# Proteome of FBXO31-knockout human HEK293T cells after induction of wild-type or D334N FBXO31

FBXO31 is the substrate receptor of an SCF (SKP1–CUL1–F-box) ubiquitin ligase. It recognizes proteins carrying a C-terminal amide, a mark that forms when proteins are fragmented by oxidative damage, and sends them for proteasomal degradation. FBXO31-knockout HEK293T cells were engineered so that a destabilized FBXO31 fusion is stabilized within hours by the small molecule Shield-1. Wild-type FBXO31 or the dominant D334N variant found in people with cerebral palsy was induced for 12 h and compared with a control lacking induced FBXO31.

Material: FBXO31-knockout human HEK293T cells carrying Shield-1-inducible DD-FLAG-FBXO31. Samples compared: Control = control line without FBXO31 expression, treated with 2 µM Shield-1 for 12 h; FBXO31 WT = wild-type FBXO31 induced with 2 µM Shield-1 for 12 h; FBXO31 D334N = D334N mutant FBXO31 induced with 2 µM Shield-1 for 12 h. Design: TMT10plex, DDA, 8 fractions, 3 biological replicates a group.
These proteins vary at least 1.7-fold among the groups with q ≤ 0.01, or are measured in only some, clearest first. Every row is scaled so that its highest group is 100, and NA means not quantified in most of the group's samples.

- FBXO31 F-box only protein 31 [Q5XUX0]; Control = 28, FBXO31 WT = 77, FBXO31 D334N = 100
- ZMAT2 Zinc finger matrin-type protein 2 [Q96NC0]; Control = 100, FBXO31 WT = 92, FBXO31 D334N = 38
- SUGT1 Protein SGT1 homolog [Q9Y2Z0]; Control = 100, FBXO31 WT = 97, FBXO31 D334N = 46
- FLOT1 Flotillin-1 [O75955]; Control = 99, FBXO31 WT = 100, FBXO31 D334N = 47
- DCP1B mRNA-decapping enzyme 1B [Q8IZD4]; Control = 100, FBXO31 WT = 100, FBXO31 D334N = 48
- LIMD2 LIM domain-containing protein 2 [Q9BT23]; Control = 91, FBXO31 WT = 100, FBXO31 D334N = 44
- HMCES Abasic site processing protein HMCES [Q96FZ2]; Control = 100, FBXO31 WT = 90, FBXO31 D334N = 52
- MTFR1L Mitochondrial fission regulator 1-like [Q9H019]; Control = 98, FBXO31 WT = 100, FBXO31 D334N = 47
- HIF1AN Hypoxia-inducible factor 1-alpha inhibitor [Q9NWT6]; Control = 100, FBXO31 WT = 100, FBXO31 D334N = 53
- CFDP1 Craniofacial development protein 1 [Q9UEE9]; Control = 100, FBXO31 WT = 99, FBXO31 D334N = 54
- CBX2 Chromobox protein homolog 2 [Q14781]; Control = 100, FBXO31 WT = 100, FBXO31 D334N = 42
- SULT1A1 Sulfotransferase 1A1 [P50225]; Control = 53, FBXO31 WT = 63, FBXO31 D334N = 100
- RIMOC1 RAB7A-interacting MON1-CCZ1 complex subunit 1 [A6NDU8]; Control = 100, FBXO31 WT = 94, FBXO31 D334N = 32
- GOPC Golgi-associated PDZ and coiled-coil motif-containing protein [Q9HD26]; Control = 100, FBXO31 WT = 100, FBXO31 D334N = 57
- ZFC3H1 Zinc finger C3H1 domain-containing protein [O60293]; Control = 100, FBXO31 WT = 67, FBXO31 D334N = 46

FBXO31 itself is lowest in the control and highest with the D334N variant, so the induction worked. Proteins such as ZMAT2, SUGT1, FLOT1, DCP1B, HIF1AN and CBX2 fall to roughly half their level only when the D334N mutant is present and are similar in control and wild-type cells. This pattern suggests the mutant degrades proteins that the normal ligase spares. Isobaric-tag ratios are compressed, so true differences are probably larger than shown, and the residual FBXO31 signal in the control may partly reflect this compression.